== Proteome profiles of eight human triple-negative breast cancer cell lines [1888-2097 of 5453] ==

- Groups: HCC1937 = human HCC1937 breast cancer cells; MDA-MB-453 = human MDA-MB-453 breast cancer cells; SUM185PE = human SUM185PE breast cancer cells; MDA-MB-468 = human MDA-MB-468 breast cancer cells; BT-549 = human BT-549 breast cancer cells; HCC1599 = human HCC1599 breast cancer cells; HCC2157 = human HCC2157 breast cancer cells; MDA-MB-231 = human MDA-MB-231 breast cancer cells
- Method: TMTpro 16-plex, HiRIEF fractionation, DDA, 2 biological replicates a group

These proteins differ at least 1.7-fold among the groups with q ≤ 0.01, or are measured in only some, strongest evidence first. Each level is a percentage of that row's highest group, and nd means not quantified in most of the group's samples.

Gene,Protein,HCC1937,MDA-MB-453,SUM185PE,MDA-MB-468,BT-549,HCC1599,HCC2157,MDA-MB-231
XG,Glycoprotein Xg,100,27,23,27,23,26,23,25
FERMT2,Fermitin family homolog 2,39,41,54,52,100,41,24,67
SHC4,SHC-transforming protein 4,37,45,42,47,46,100,86,54
CD63,CD63 molecule,37,42,57,29,100,32,38,48
CD276,CD276 molecule,94,33,100,39,42,49,52,39
COQ5,"2-methoxy-6-polyprenyl-1,4-benzoquinol methylase, mitochondrial",45,100,59,44,43,57,76,41
DHTKD1,2-oxoadipate dehydrogenase complex component E1,39,59,59,45,41,42,100,34
KIAA1958,Uncharacterized protein KIAA1958,34,36,100,46,41,71,49,38
CRYZ,Quinone oxidoreductase,50,69,38,100,70,85,82,44
KLC1,Kinesin light chain 1,100,38,44,28,45,32,27,48
KIFC3,kinesin family member C3,70,32,66,100,63,54,66,92
BPIFB1,BPI fold-containing family B member 1,39,24,100,33,23,22,22,36
PLEKHA2,pleckstrin homology domain containing A2,53,36,41,49,100,56,42,67
INAVA,Innate immunity activator protein,100,42,86,85,31,38,28,30
RASSF8,Ras association domain-containing protein 8,50,34,47,44,100,44,37,53
SFXN5,Sideroflexin-5,62,100,89,51,52,38,82,56
CDC37L1,cell division cycle 37 like 1,58,40,42,45,63,62,100,36
CPNE2,Copine-2,51,31,100,61,50,40,40,40
NEO1,Neogenin,31,40,36,40,30,100,73,46
SLC25A19,Mitochondrial thiamine pyrophosphate carrier,30,100,31,46,33,55,89,35
SYNPO,Synaptopodin,88,35,38,47,100,42,32,47
TTLL12,Tubulin--tyrosine ligase-like protein 12,44,80,67,54,41,47,100,48
PYCARD,Apoptosis-associated speck-like protein containing a CARD,100,83,96,88,20,45,33,37
STON1,Stonin-1,35,29,61,30,45,100,78,35
COMMD3-BMI1,COMMD3-BMI1 readthrough,56,100,77,44,78,60,28,54
PLXDC2,Plexin domain-containing protein 2,53,42,68,59,59,100,68,39
ISG20L2,Interferon-stimulated 20 kDa exonuclease-like 2,46,51,41,60,37,100,72,37
SETD9,SET domain-containing protein 9,54,80,96,94,36,41,100,61
CHST10,Carbohydrate sulfotransferase 10,46,44,42,38,80,87,100,66
THRAP3,thyroid hormone receptor associated protein 3,44,40,44,32,44,54,100,26
AK3,"GTP:AMP phosphotransferase AK3, mitochondrial",100,42,29,35,84,53,92,60
S100A2,Protein S100-A2,95,26,24,38,42,90,27,100
OXR1,Oxidation resistance protein 1,42,52,50,35,41,61,100,36
NAV1,neuron navigator 1,49,34,33,60,100,55,45,37
CDS1,Phosphatidate cytidylyltransferase 1,38,51,100,52,22,32,38,22
P3H1,Prolyl 3-hydroxylase 1,38,48,71,54,100,39,40,99
DLG3,Disks large homolog 3,65,100,100,64,38,56,83,60
RAB17,Ras-related protein Rab-17,43,75,100,68,32,44,47,35
RYK,receptor like tyrosine kinase,37,34,36,55,100,54,62,34
DNPEP,aspartyl aminopeptidase,44,100,84,75,40,65,78,62
FYTTD1,UAP56-interacting factor,100,97,81,61,71,49,39,53
SYTL1,Synaptotagmin-like protein 1,59,55,100,50,29,41,41,38
EVI5,Ecotropic viral integration site 5 protein homolog,53,40,48,55,43,37,34,100
SERGEF,Secretion-regulating guanine nucleotide exchange factor,41,45,76,43,32,100,45,78
BCL2L1,BCL2 like 1,72,59,95,45,46,38,38,100
SIL1,Nucleotide exchange factor SIL1,81,35,43,39,100,29,78,60
GOLGA1,Golgin subfamily A member 1,97,70,100,39,50,46,32,52
ANXA11,Annexin A11,71,33,74,66,86,62,100,70
SLC6A9,solute carrier family 6 member 9,33,64,81,79,100,50,52,31
EPS8,Epidermal growth factor receptor kinase substrate 8,100,86,80,44,92,36,38,77
CCHCR1,coiled-coil alpha-helical rod protein 1,88,46,32,100,83,39,37,80
C1GALT1C1,C1GALT1-specific chaperone 1,43,34,50,55,100,28,35,56
ARHGAP42,Rho GTPase-activating protein 42,41,37,39,35,51,38,53,100
IKBKB,Inhibitor of nuclear factor kappa-B kinase subunit beta,32,49,73,47,100,60,41,60
SSH1,Protein phosphatase Slingshot homolog 1,37,41,59,39,74,36,40,100
ITPRID2,ITPR interacting domain containing 2,100,73,83,57,42,42,37,92
QKI,KH domain-containing RNA-binding protein QKI,45,26,30,33,100,48,40,45
ABLIM3,actin binding LIM protein family member 3,77,90,55,48,40,47,41,100
RNF10,E3 ubiquitin-protein ligase RNF10,61,70,63,67,55,37,37,100
PUS7,Pseudouridylate synthase 7 homolog,40,37,44,49,52,100,81,52
PAIP2B,Polyadenylate-binding protein-interacting protein 2B,100,46,32,54,22,85,30,30
UTRN,Utrophin,62,72,32,44,100,45,29,82
TAOK3,Serine/threonine-protein kinase TAO3,100,57,56,72,37,49,35,59
TMBIM1,transmembrane BAX inhibitor motif containing 1,70,43,69,100,94,52,38,88
CLIC3,Chloride intracellular channel protein 3,100,77,70,29,25,26,25,46
INAFM2,Putative transmembrane protein INAFM2,100,51,66,39,31,66,53,45
SPPL2B,signal peptide peptidase like 2B,27,43,44,29,100,44,47,49
GMDS,"GDP-mannose 4,6 dehydratase",33,46,47,100,39,49,69,61
CD55,Complement decay-accelerating factor,47,38,48,45,48,46,38,100
EPG5,Ectopic P granules protein 5 homolog,38,50,44,38,86,41,43,100
CDK5,Cyclin-dependent kinase 5,58,69,50,59,42,39,100,48
STK10,Serine/threonine-protein kinase 10,75,37,34,66,53,52,29,100
GOLGB1,Golgin subfamily B member 1,90,100,87,52,37,54,36,47
CD2AP,CD2-associated protein,46,51,44,52,33,100,46,79
SFXN3,Sideroflexin-3,50,63,69,38,41,38,62,100
DDX60,DExD/H-box helicase 60,100,25,22,29,31,26,23,53
HOXC6,Homeobox protein Hox-C6,53,37,45,34,100,25,46,42
MTHFR,Methylenetetrahydrofolate reductase (NADPH),52,100,94,38,65,48,94,64
TEF,Thyrotroph embryonic factor,100,44,26,48,25,43,24,26
SCMH1,Polycomb protein SCMH1,36,46,58,54,43,35,100,36
GUSB,Beta-glucuronidase,36,73,100,44,40,65,92,69
MET,Hepatocyte growth factor receptor,49,31,31,43,94,29,41,100
OPLAH,5-oxoprolinase,62,81,57,33,46,57,100,47
DEPDC1,DEP domain-containing protein 1A,64,58,26,84,99,90,73,100
RUNX3,Runt-related transcription factor 3,56,34,43,100,52,100,47,61
DOP1B,Protein DOP1B,21,47,100,48,56,31,29,36
RAPGEF5,Rap guanine nucleotide exchange factor 5,40,36,100,49,32,41,32,34
PSME2,Proteasome activator complex subunit 2,100,53,68,56,63,31,29,62
PLEKHA1,Pleckstrin homology domain-containing family A member 1,100,43,87,57,43,50,59,44
IGBP1,Immunoglobulin-binding protein 1,73,50,45,100,71,34,28,82
SLC3A2,solute carrier family 3 member 2,89,50,59,48,48,41,100,37
IGFBP5,Insulin-like growth factor-binding protein 5,37,100,37,34,30,43,33,30
IRX3,Iroquois-class homeodomain protein IRX-3,71,100,46,72,28,76,74,31
YES1,Tyrosine-protein kinase Yes,57,36,55,100,58,98,61,50
PLCH1,"1-phosphatidylinositol 4,5-bisphosphate phosphodiesterase eta-1",38,76,50,43,34,100,94,51
GCNT1,"Beta-1,3-galactosyl-O-glycosyl-glycoprotein beta-1,6-N-acetylglucosaminyltransferase",41,38,32,26,40,62,100,86
MYO18A,Unconventional myosin-XVIIIa,100,55,90,53,34,39,39,44
FOXO4,Forkhead box protein O4,71,100,89,54,43,58,39,45
CCDC82,coiled-coil domain containing 82,58,32,30,85,49,48,44,100
SARS2,"Serine--tRNA ligase, mitochondrial",38,51,52,48,40,100,58,58
LRRC20,Leucine-rich repeat-containing protein 20,45,31,100,33,30,39,55,39
TRIM21,E3 ubiquitin-protein ligase TRIM21,56,55,50,53,64,39,38,100
ARHGEF37,Rho guanine nucleotide exchange factor 37,97,55,88,100,38,67,77,42
STX17,Syntaxin-17,75,33,100,52,34,39,38,45
TRADD,Tumor necrosis factor receptor type 1-associated DEATH domain protein,100,64,34,80,55,38,35,59
EEA1,Early endosome antigen 1,72,53,100,36,32,32,19,61
PIK3CD,"Phosphatidylinositol 4,5-bisphosphate 3-kinase catalytic subunit delta isoform",35,32,30,32,100,31,53,66
ORMDL1,ORM1-like protein 1,45,78,86,100,57,59,35,73
RANBP10,Ran-binding protein 10,100,91,78,51,56,64,55,41
ENO1,Alpha-enolase,56,50,41,47,100,42,56,86
PHF21A,PHD finger protein 21A,55,100,73,56,61,54,31,48
PC,"Pyruvate carboxylase, mitochondrial",38,58,41,55,41,44,100,69
MBP,Myelin basic protein,55,31,33,65,38,75,32,100
HGF,Hepatocyte growth factor,34,38,40,43,49,100,61,42
PTK7,Inactive tyrosine-protein kinase 7,49,48,41,51,61,60,100,38
CDC42SE2,CDC42 small effector 2,100,45,44,70,77,19,31,48
RPS6KA3,Ribosomal protein S6 kinase alpha-3,40,33,52,57,52,35,47,100
ZNF688,Zinc finger protein 688,100,85,61,36,40,42,34,28
FHIP2B,FHF complex subunit HOOK-interacting protein 2B,64,64,82,61,88,38,100,54
FTL,Ferritin light chain,69,29,58,28,81,28,30,100
RAB29,Ras-related protein Rab-7L1,44,34,57,45,70,66,100,45
PDCD5,Programmed cell death protein 5,43,28,29,40,47,100,28,41
TARS2,"Threonine--tRNA ligase, mitochondrial",37,63,43,56,45,100,97,49
STAT6,Signal transducer and activator of transcription 6,68,68,34,55,68,34,100,91
SYNCRIP,Heterogeneous nuclear ribonucleoprotein Q,84,67,29,79,79,100,61,43
ERBB3,Receptor tyrosine-protein kinase erbB-3,48,100,73,47,36,72,73,42
ADGRL1,Adhesion G protein-coupled receptor L1,80,100,42,45,54,56,58,34
TBC1D2,TBC1 domain family member 2A,60,33,48,57,100,31,33,92
HTD2,"Hydroxyacyl-thioester dehydratase type 2, mitochondrial",69,72,67,37,79,100,67,72
SERF2,Small EDRK-rich factor 2,48,100,66,34,33,47,33,29
UNC93B1,Protein unc-93 homolog B1,29,28,43,39,24,42,100,27
TIMP3,Metalloproteinase inhibitor 3,100,30,31,39,44,33,30,82
NDRG1,Protein NDRG1,100,37,54,38,31,39,38,89
SOWAHB,Ankyrin repeat domain-containing protein SOWAHB,58,42,100,87,34,55,39,44
LIN7B,Protein lin-7 homolog B,51,49,100,35,43,33,55,35
ACAD10,Acyl-CoA dehydrogenase family member 10,73,53,83,43,60,40,100,48
MAGED4,Melanoma-associated antigen D4,56,43,100,38,76,84,35,50
C19orf12,chromosome 19 open reading frame 12,31,35,35,37,49,100,26,40
ROR1,Inactive tyrosine-protein kinase transmembrane receptor ROR1,52,41,42,85,49,43,41,100
BCKDHB,"2-oxoisovalerate dehydrogenase subunit beta, mitochondrial",50,57,59,100,39,51,90,41
UBN2,Ubinuclein-2,43,56,100,53,41,54,52,42
MCU,"Calcium uniporter protein, mitochondrial",28,27,31,39,34,28,100,43
CSTF2T,Cleavage stimulation factor subunit 2 tau variant,79,100,80,47,78,66,32,72
PPCDC,Phosphopantothenoylcysteine decarboxylase,61,29,47,56,29,100,39,34
OPTN,Optineurin,89,29,35,45,100,37,43,93
ERP44,Endoplasmic reticulum resident protein 44,83,39,100,50,67,49,55,49
GNE,Bifunctional UDP-N-acetylglucosamine 2-epimerase/N-acetylmannosamine kinase,63,51,34,100,96,38,51,79
NSDHL,"Sterol-4-alpha-carboxylate 3-dehydrogenase, decarboxylating",50,65,53,100,89,41,66,58
PSPH,phosphoserine phosphatase,51,43,48,100,47,43,35,40
ITPKA,Inositol-trisphosphate 3-kinase A,53,100,59,42,44,43,37,73
BCAR3,Breast cancer anti-estrogen resistance protein 3,58,59,59,58,100,41,38,71
SEC62,Translocation protein SEC62,100,55,79,31,27,35,25,33
FBLN1,Fibulin-1,27,36,26,38,35,39,100,50
CTIF,CBP80/20-dependent translation initiation factor,38,39,53,57,58,74,100,51
FAH,Fumarylacetoacetase,60,100,56,71,38,60,67,88
GGH,Gamma-glutamyl hydrolase,54,62,74,44,46,100,95,41
APOBEC3F,DNA dC->dU-editing enzyme APOBEC-3F,70,40,100,99,29,25,63,62
ACOT2,acyl-CoA thioesterase 2,58,77,96,39,96,51,100,62
EXO1,Exonuclease 1,58,93,38,62,63,100,72,53
HSPA4L,Heat shock 70 kDa protein 4L,65,64,42,31,100,65,71,58
FAM117A,Protein FAM117A,61,100,33,42,26,51,29,31
PCYT1A,Choline-phosphate cytidylyltransferase A,95,100,56,29,42,49,53,53
ZNF609,Zinc finger protein 609,44,100,52,41,40,88,39,38
SOX9,Transcription factor SOX-9,75,30,51,62,44,100,50,49
WDR76,WD repeat-containing protein 76,52,100,29,52,62,58,37,58
PPP1R9A,Neurabin-1,39,37,100,46,48,68,53,41
NAGK,N-acetylglucosamine kinase,43,48,100,43,44,57,66,34
ZSWIM8,zinc finger SWIM-type containing 8,39,49,51,42,61,48,100,39
CTSB,Cathepsin B,73,35,100,48,53,58,36,68
FHL3,Four and a half LIM domains protein 3,57,43,34,98,51,50,61,100
CHCHD2,Coiled-coil-helix-coiled-coil-helix domain-containing protein 2,48,35,23,100,29,35,16,26
SELENOS,Selenoprotein S,34,40,86,70,44,61,100,30
ARHGAP19,Rho GTPase-activating protein 19,41,95,46,42,100,98,64,70
RFLNB,Refilin-B,47,29,31,24,100,41,43,32
OSTF1,Osteoclast-stimulating factor 1,100,27,47,45,24,36,39,33
EVI5L,EVI5-like protein,63,91,67,61,45,36,49,100
PSRC1,proline and serine rich coiled-coil 1,100,38,28,58,74,46,33,39
NECTIN3,Nectin-3,38,30,28,30,100,43,27,46
SENP8,Sentrin-specific protease 8,73,38,100,58,37,88,55,92
KIF22,Kinesin-like protein KIF22,64,100,38,51,62,79,53,57
TPGS1,Tubulin polyglutamylase complex subunit 1,44,59,36,46,100,32,52,41
TDRKH,tudor and KH domain containing,40,55,44,58,50,100,86,41
MME,Neprilysin,100,61,31,86,39,25,25,44
TPI1,Triosephosphate isomerase,100,47,82,33,75,58,54,67
YTHDC1,YTH domain-containing protein 1,44,42,47,37,41,68,100,41
SLC39A10,Zinc transporter ZIP10,58,76,40,33,100,62,49,55
PLOD1,"Procollagen-lysine,2-oxoglutarate 5-dioxygenase 1",51,35,32,35,100,35,53,45
ZNF513,Zinc finger protein 513,70,82,90,83,60,100,30,50
PPP3CC,Serine/threonine-protein phosphatase 2B catalytic subunit gamma isoform,46,36,65,50,100,40,49,57
HSPBAP1,HSPB1-associated protein 1,51,42,33,69,60,62,100,51
TAOK2,Serine/threonine-protein kinase TAO2,73,100,43,35,47,43,40,41
TNFAIP3,Tumor necrosis factor alpha-induced protein 3,100,37,39,54,77,46,41,51
ABHD14A-ACY1,ABHD14A-ACY1 readthrough,88,84,100,55,38,46,98,66
JAG2,Protein jagged-2,68,91,99,45,55,46,100,37
SMOC1,SPARC-related modular calcium-binding protein 1,44,37,41,32,26,44,100,27
APOL2,Apolipoprotein L2,61,70,56,81,100,37,34,45
DNAJC30,"DnaJ homolog subfamily C member 30, mitochondrial",32,60,45,40,62,46,100,53
CRISPLD1,Cysteine-rich secretory protein LCCL domain-containing 1,52,43,47,42,59,93,100,40
CPT1A,"Carnitine O-palmitoyltransferase 1, liver isoform",43,31,37,58,45,74,100,43
DNAJC12,DnaJ homolog subfamily C member 12,57,58,59,33,34,44,28,100
PALMD,Palmdelphin,78,57,52,100,34,32,43,31
LTBP3,latent transforming growth factor beta binding protein 3,86,34,57,41,100,32,42,39
STXBP2,Syntaxin-binding protein 2,68,81,100,76,36,58,52,70
PITRM1,"Presequence protease, mitochondrial",40,38,48,41,44,39,100,44
FAM111B,Serine protease FAM111B,35,61,32,73,54,51,100,46
C1orf226,Uncharacterized protein C1orf226,85,28,29,52,35,100,33,48
MAB21L4,Protein mab-21-like 4,33,52,22,100,16,17,18,43
FKBP4,Peptidyl-prolyl cis-trans isomerase FKBP4,95,86,100,43,61,58,56,46
GAPDH,Glyceraldehyde-3-phosphate dehydrogenase,70,59,100,45,52,40,41,54
RAB30,"RAB30, member RAS oncogene family",34,48,100,39,63,41,71,60